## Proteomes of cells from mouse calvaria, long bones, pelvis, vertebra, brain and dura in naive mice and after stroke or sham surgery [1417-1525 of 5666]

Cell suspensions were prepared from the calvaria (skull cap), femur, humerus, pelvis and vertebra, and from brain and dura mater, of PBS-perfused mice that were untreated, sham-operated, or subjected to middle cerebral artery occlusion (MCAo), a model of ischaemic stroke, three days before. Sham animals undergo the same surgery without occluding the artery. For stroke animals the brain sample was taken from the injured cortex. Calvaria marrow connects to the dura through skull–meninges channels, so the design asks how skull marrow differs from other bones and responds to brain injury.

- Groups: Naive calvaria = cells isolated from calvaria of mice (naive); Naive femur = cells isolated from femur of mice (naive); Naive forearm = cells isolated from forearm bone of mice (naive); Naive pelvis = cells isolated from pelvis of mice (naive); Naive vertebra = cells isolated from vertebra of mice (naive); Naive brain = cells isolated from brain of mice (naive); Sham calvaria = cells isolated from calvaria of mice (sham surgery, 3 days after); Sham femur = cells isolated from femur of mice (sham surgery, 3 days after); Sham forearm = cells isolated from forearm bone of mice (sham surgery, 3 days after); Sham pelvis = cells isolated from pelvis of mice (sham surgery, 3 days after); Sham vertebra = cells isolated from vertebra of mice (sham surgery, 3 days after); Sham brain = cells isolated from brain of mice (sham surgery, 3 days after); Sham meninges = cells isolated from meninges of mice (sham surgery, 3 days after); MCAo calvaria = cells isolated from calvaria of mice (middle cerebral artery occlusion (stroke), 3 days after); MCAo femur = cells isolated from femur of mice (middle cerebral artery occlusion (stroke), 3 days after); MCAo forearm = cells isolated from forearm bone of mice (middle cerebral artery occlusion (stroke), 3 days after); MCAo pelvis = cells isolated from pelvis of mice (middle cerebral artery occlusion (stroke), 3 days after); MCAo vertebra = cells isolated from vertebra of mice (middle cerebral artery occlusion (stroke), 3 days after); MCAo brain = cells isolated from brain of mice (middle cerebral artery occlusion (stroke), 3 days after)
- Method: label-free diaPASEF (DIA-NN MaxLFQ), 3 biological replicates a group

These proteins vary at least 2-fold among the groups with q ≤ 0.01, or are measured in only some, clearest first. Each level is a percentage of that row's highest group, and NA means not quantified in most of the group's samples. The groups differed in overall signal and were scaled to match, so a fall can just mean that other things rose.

gene name	description	Naive calvaria	Naive femur	Naive forearm	Naive pelvis	Naive vertebra	Naive brain	Sham calvaria	Sham femur	Sham forearm	Sham pelvis	Sham vertebra	Sham brain	Sham meninges	MCAo calvaria	MCAo femur	MCAo forearm	MCAo pelvis	MCAo vertebra	MCAo brain
Kif21a	Kinesin-like protein KIF21A	NA	16	17	16	10	42	NA	74	45	40	36	100	27	70	NA	21	13	15	67
Aldh2	Aldehyde dehydrogenase, mitochondrial	60	60	62	61	87	22	61	74	63	86	100	22	78	55	38	69	85	82	24
Cpb2	Carboxypeptidase B2	70	9	12	15	15	14	88	9	8	10	NA	NA	100	NA	NA	7	NA	NA	NA
Crat	Carnitine O-acetyltransferase	31	24	28	32	97	35	27	21	25	38	100	36	44	36	20	22	31	87	39
Mtres1	Mitochondrial transcription rescue factor 1	NA	15	16	NA	35	40	NA	22	16	20	34	71	NA	NA	NA	13	NA	34	100
Mtcl3	Microtubule cross-linking factor 3	NA	NA	NA	NA	NA	60	NA	NA	NA	NA	9	85	NA	NA	NA	NA	NA	NA	100
Alad	Delta-aminolevulinic acid dehydratase	94	100	82	85	79	32	54	54	54	51	52	19	33	80	57	76	78	55	32
Bsn	Protein bassoon	NA	10	NA	10	7	22	NA	2	2	4	<1	43	NA	100	NA	NA	NA	NA	55
Tnxb	Tenascin XB	29	13	19	13	29	74	73	15	11	25	26	100	45	41	17	16	15	26	94
Ncald	Neurocalcin-delta	NA	NA	NA	NA	NA	47	NA	NA	NA	NA	NA	60	4	NA	NA	NA	NA	NA	100
Kcna3	Potassium voltage-gated channel subfamily A member 3	NA	NA	NA	NA	NA	37	NA	NA	NA	NA	8	100	NA	NA	NA	NA	NA	NA	73
Eif3b	Eukaryotic translation initiation factor 3 subunit B	100	76	86	76	76	37	91	77	73	72	61	31	51	91	71	68	74	71	26
Rpl19	Large ribosomal subunit protein eL19	78	100	54	96	73	20	30	55	71	77	56	25	24	33	26	92	46	80	17
Carmil2	Capping protein, Arp2/3 and myosin-I linker protein 2	24	37	43	42	36	59	27	55	44	39	34	75	10	43	18	64	50	41	100
Gtf2f2	General transcription factor IIF subunit 2	3	7	6	6	5	29	5	7	6	6	6	92	9	4	5	5	6	4	100
Epx	Eosinophil peroxidase	64	12	19	17	19	NA	26	16	28	22	40	NA	3	20	15	17	22	100	NA
Sh3rf1	E3 ubiquitin-protein ligase SH3RF1	NA	9	10	8	16	8	NA	22	8	8	19	23	100	NA	NA	10	6	13	14
Plekho2	Pleckstrin homology domain-containing family O member 2	53	100	88	92	86	23	82	96	89	86	79	38	NA	71	86	100	64	67	22
Sf3b3	Splicing factor 3B subunit 3	100	89	93	86	83	37	80	66	60	61	56	30	70	97	69	72	81	75	22
Actn1	Alpha-actinin-1	35	42	47	41	37	91	46	48	54	52	45	71	29	40	36	45	43	35	100
Cmpk1	UMP-CMP kinase	38	64	60	62	57	62	34	54	61	56	56	75	14	38	26	58	57	40	100
Nt5c3a	Cytosolic 5'-nucleotidase 3A	66	100	88	88	68	25	68	90	93	99	74	33	NA	75	70	77	77	68	31
Mthfd1	C-1-tetrahydrofolate synthase, cytoplasmic	97	90	100	89	74	48	61	99	85	73	63	40	25	49	94	96	92	79	33
Chd5/Chd4	Chromodomain-helicase-DNA-binding protein 5	96	85	94	87	81	28	100	72	72	77	57	31	56	73	90	73	83	73	18
Frmd5	FERM domain-containing protein 5	10	21	22	21	15	21	32	42	100	51	72	NA	25	NA	NA	10	8	14	34
Ptk2	Focal adhesion kinase 1	NA	30	30	22	NA	90	NA	10	13	13	11	91	NA	NA	NA	12	NA	29	100
Farsb	Phenylalanine--tRNA ligase beta subunit	73	91	100	94	80	29	46	99	89	91	80	26	38	51	90	100	92	74	31
Pdgfrb	Platelet-derived growth factor receptor beta	NA	15	15	NA	18	20	100	NA	13	NA	22	18	78	39	NA	14	14	22	16
Ccar1	Cell division cycle and apoptosis regulator protein 1	71	84	69	74	64	NA	58	100	82	78	67	15	50	70	100	91	89	69	21
Impa1	Inositol monophosphatase 1	59	55	58	57	55	95	45	51	47	50	47	100	21	69	58	67	68	61	81
Fdx2	Ferredoxin-2, mitochondrial	12	17	17	16	24	68	NA	18	15	15	16	64	NA	NA	NA	10	13	10	100
Rps17	Small ribosomal subunit protein eS17	57	58	61	57	54	13	71	65	78	70	100	22	44	48	76	74	66	59	24
Stk11	Serine/threonine-protein kinase STK11	56	NA	NA	14	NA	19	100	NA	NA	NA	NA	10	58	42	NA	6	10	21	8
Pqbp1	Polyglutamine-binding protein 1	33	53	52	51	36	NA	44	100	71	60	33	12	NA	26	100	38	44	33	14
Safb	Scaffold attachment factor B1	27	63	48	52	35	18	66	74	100	85	81	42	42	33	52	59	37	33	18
Strn4	Striatin-4	35	41	38	31	32	94	NA	40	43	38	28	58	NA	22	27	25	31	26	100
Anxa5	Annexin A5	37	31	30	31	55	24	27	25	25	31	57	31	100	36	13	35	29	47	25
Ubap2l	Ubiquitin-associated protein 2-like	43	89	78	80	61	15	44	100	91	89	53	31	NA	34	34	52	53	32	35
Fat1	FAT atypical cadherin 1	33	53	61	56	100	40	NA	63	87	97	92	27	28	30	50	46	52	79	22
Lrrfip1	Leucine-rich repeat flightless-interacting protein 1	34	57	48	52	39	15	55	100	96	83	72	38	NA	43	34	60	48	42	37
Psmb5	Proteasome subunit beta type-5	34	25	28	36	32	100	84	25	34	29	34	60	83	44	31	23	23	33	68
Slco1c1	Solute carrier organic anion transporter family member 1C1	32	38	30	37	39	22	62	48	44	64	65	16	NA	63	42	100	76	60	12
Galk2	N-acetylgalactosamine kinase	95	85	100	88	78	50	83	55	60	78	56	24	75	84	48	55	79	82	20
Atp6v1g1	V-type proton ATPase subunit G 1	14	31	23	25	22	39	28	28	36	39	27	96	22	25	11	38	23	28	100
Cgnl1	Cingulin-like protein 1	NA	9	9	9	10	100	NA	16	17	14	24	NA	NA	NA	17	22	20	15	NA
Arpc5	Actin-related protein 2/3 complex subunit 5	41	59	63	58	64	23	54	90	80	79	64	34	20	45	100	72	69	48	37
Plppr4	Phospholipid phosphatase-related protein type 4	NA	11	12	NA	56	71	NA	18	16	20	53	96	NA	NA	NA	25	19	68	100
Micos10	MICOS complex subunit Mic10	NA	13	16	20	46	43	NA	NA	NA	15	59	83	NA	NA	NA	47	29	74	100
Ssr4	Translocon-associated protein subunit delta	100	61	73	53	72	21	99	47	59	66	76	19	100	62	30	63	69	76	18
Asap1	Arf-GAP with SH3 domain, ANK repeat and PH domain-containing protein 1	29	37	31	34	28	59	41	37	37	34	32	64	NA	21	33	28	30	22	100
Actr10	Actin-related protein 10	34	21	25	18	27	63	75	24	23	22	31	100	35	NA	36	25	28	29	85
Prkci	Protein kinase C iota type	NA	8	10	NA	10	100	NA	11	13	NA	17	31	NA	NA	NA	10	11	13	38
Cstpp1	Centriolar satellite-associated tubulin polyglutamylase complex regulator 1	NA	11	9	NA	29	NA	NA	NA	90	NA	NA	NA	96	NA	NA	13	NA	16	100
Fkbp5	Peptidyl-prolyl cis-trans isomerase FKBP5	36	42	46	40	38	10	83	63	69	60	57	21	43	100	72	70	73	77	22
Snph	Syntaphilin	NA	NA	NA	NA	NA	46	NA	NA	NA	NA	8	100	NA	NA	NA	NA	NA	NA	83
Hsph1	Heat shock protein 105 kDa	34	41	39	41	36	100	34	34	38	32	32	95	29	24	35	31	24	27	82
Rps23	Small ribosomal subunit protein uS12	66	31	38	36	35	18	100	57	51	46	86	18	52	44	85	42	50	78	13
Rab3gap1	Rab3 GTPase-activating protein catalytic subunit	59	9	9	9	14	16	100	8	8	8	7	13	NA	89	14	9	10	8	13
Scamp4	Secretory carrier-associated membrane protein 4	NA	NA	NA	NA	NA	100	NA	9	NA	NA	14	88	NA	NA	13	10	18	15	81
Pfdn2	Prefoldin subunit 2	31	75	66	63	48	50	23	54	56	60	40	38	13	37	42	55	49	35	100
Eif1ax	Eukaryotic translation initiation factor 1A, X-chromosomal	63	54	60	54	43	14	100	64	64	51	38	20	17	48	18	56	49	44	23
Phf5a	PHD finger-like domain-containing protein 5A	41	100	72	78	75	16	47	79	65	67	57	33	37	69	97	87	79	66	22
Hint3	Adenosine 5'-monophosphoramidase HINT3	NA	11	15	13	22	98	NA	17	13	15	22	56	NA	16	NA	NA	14	16	100
Cyria	CYFIP-related Rac1 interactor A	39	27	31	33	24	100	NA	26	34	35	22	78	NA	NA	49	27	28	24	98
Gnb4	Guanine nucleotide-binding protein subunit beta-4	47	29	40	31	NA	9	NA	NA	NA	73	2	15	33	37	100	47	NA	42	7
Slc25a20	Mitochondrial carnitine/acylcarnitine carrier protein	41	20	24	29	100	43	39	21	19	25	70	38	96	35	42	31	32	87	32
Lamp1	Lysosome-associated membrane glycoprotein 1	68	90	79	75	99	22	95	64	69	66	76	53	96	75	84	100	96	89	24
Gde1	Glycerophosphodiester phosphodiesterase 1	NA	20	19	18	22	89	30	28	19	24	31	100	55	NA	NA	20	25	27	72
P4ha1	Prolyl 4-hydroxylase subunit alpha-1	72	32	36	35	68	25	80	22	24	24	38	25	100	30	NA	21	16	29	22
Atp6v1g2	V-type proton ATPase subunit G 2	NA	NA	5	NA	NA	31	NA	13	NA	NA	4	87	NA	NA	NA	NA	NA	NA	100
Cntfr	Ciliary neurotrophic factor receptor subunit alpha	NA	NA	NA	NA	NA	70	NA	NA	NA	NA	12	100	71	18	NA	NA	NA	7	94
Arhgap25	Rho GTPase-activating protein 25	79	85	87	83	76	37	79	96	100	95	82	35	NA	80	88	89	88	83	28
Rpap1	RNA polymerase II-associated protein 1	NA	20	16	22	NA	16	NA	11	11	19	11	NA	100	NA	16	14	17	NA	10
Sptlc1	Serine palmitoyltransferase 1	20	17	20	21	78	54	49	25	23	27	37	75	23	31	40	29	30	54	100
Mybpc1	Myosin-binding protein C, slow-type	NA	NA	13	9	60	NA	20	NA	13	16	47	9	26	17	19	23	14	100	10
Amigo1	Amphoterin-induced protein 1	NA	8	11	15	14	12	100	8	NA	NA	10	9	NA	NA	15	13	19	17	6
Ccdc90b	Coiled-coil domain-containing protein 90B, mitochondrial	30	37	31	29	65	35	NA	21	25	25	41	45	100	NA	33	36	24	48	57
Fam221a	Protein FAM221A	NA	NA	12	13	11	43	NA	30	25	19	28	100	NA	NA	NA	22	NA	14	66
Slc9a2	Sodium/hydrogen exchanger 2	NA	4	NA	NA	NA	10	NA	NA	NA	NA	NA	100	NA	NA	NA	NA	NA	NA	11
Slc39a10	Zinc transporter ZIP10	NA	12	8	NA	NA	69	NA	3	4	6	4	76	NA	NA	NA	NA	14	NA	100
Nherf2	Na(+)/H(+) exchange regulatory cofactor NHE-RF2	NA	19	20	16	30	79	NA	20	24	20	22	50	100	NA	NA	NA	NA	14	88
Ubtd2/Ubtd1	Ubiquitin domain-containing protein 2	NA	23	22	NA	23	66	NA	21	25	30	21	59	NA	NA	NA	11	14	NA	100
Mink1	Misshapen-like kinase 1	NA	NA	NA	NA	NA	42	NA	NA	NA	NA	9	100	NA	NA	NA	NA	NA	NA	79
Fstl1	Follistatin-related protein 1	52	13	18	12	26	12	83	13	8	13	17	10	100	34	NA	NA	14	24	11
Mff	Mitochondrial fission factor	19	27	26	26	29	64	25	25	31	28	28	94	27	29	20	16	23	22	100
Csnk2a1	Casein kinase II subunit alpha	38	29	32	33	34	100	43	33	39	33	36	90	33	43	24	33	38	41	99
Cenpf	Centromere protein F	NA	5	6	7	NA	100	NA	5	11	5	NA	NA	NA	NA	NA	5	NA	10	90
Sdf2l1	Stromal cell-derived factor 2-like protein 1	42	45	44	41	37	16	72	100	90	85	79	37	27	67	97	83	87	71	23
Add3	Gamma-adducin	41	32	31	34	32	71	36	40	37	41	35	100	64	37	29	36	35	32	71
Eea1	Early endosome antigen 1	45	49	42	44	38	46	40	48	46	40	36	72	18	40	40	50	40	42	100
Atox1	Copper transport protein ATOX1	37	100	92	94	63	32	23	43	61	72	49	42	13	32	49	53	51	41	45
Nek9	Serine/threonine-protein kinase Nek9	48	42	46	47	44	24	31	44	46	51	36	32	52	48	100	46	49	56	13
Ttll5	Tubulin polyglutamylase TTLL5	39	44	50	47	39	100	NA	33	29	36	20	48	NA	26	29	37	39	31	70
Mccc1	Methylcrotonoyl-CoA carboxylase subunit alpha, mitochondrial	26	21	25	29	84	65	NA	20	25	32	56	43	100	NA	22	22	23	54	37
Ogn	Mimecan	100	14	26	30	58	19	98	13	14	16	29	NA	98	96	NA	27	22	64	NA
Ppfia3	Liprin-alpha-3	8	25	22	20	24	59	15	27	26	22	59	76	21	20	28	27	29	24	100
Cplx1	Complexin-1	NA	NA	NA	NA	NA	40	NA	NA	NA	NA	3	32	NA	NA	NA	NA	NA	NA	100
Neo1	Neogenin	47	18	15	15	25	39	100	15	16	11	15	32	72	50	19	14	15	27	52
Mon1a	Vacuolar fusion protein MON1 homolog A	28	43	51	45	31	85	38	50	62	66	51	68	14	17	100	39	50	35	94
Plxdc2	Plexin domain-containing protein 2	64	12	14	13	20	20	71	9	9	12	12	NA	100	50	24	9	14	30	10
Rpa3	Replication protein A 14 kDa subunit	27	32	34	31	26	NA	23	38	43	38	27	NA	NA	46	100	22	32	29	9
Snx4	Sorting nexin-4	36	28	30	25	22	91	NA	18	17	19	19	72	40	22	31	22	21	20	100
Sorbs2	Sorbin and SH3 domain-containing protein 2	NA	NA	NA	NA	7	71	NA	NA	9	NA	10	81	59	NA	NA	NA	NA	17	100
Gab3	GRB2-associated-binding protein 3	NA	93	70	90	76	65	25	48	45	66	56	13	NA	NA	NA	97	100	66	46
Ina	Alpha-internexin	NA	NA	NA	NA	6	53	NA	NA	14	NA	6	57	7	NA	NA	NA	NA	2	100
Serinc1	Serine incorporator 1	NA	NA	NA	NA	12	41	NA	15	10	13	19	100	NA	NA	NA	12	11	18	44
Snrpf	Small nuclear ribonucleoprotein F	44	33	29	39	20	6	48	29	23	26	20	13	15	100	30	58	44	41	11
Rps26	Small ribosomal subunit protein eS26	100	59	65	71	67	36	57	74	50	48	67	19	61	25	40	87	48	69	15
Rbm17	Splicing factor 45	63	91	77	86	68	19	59	100	84	78	65	38	67	44	69	73	71	57	31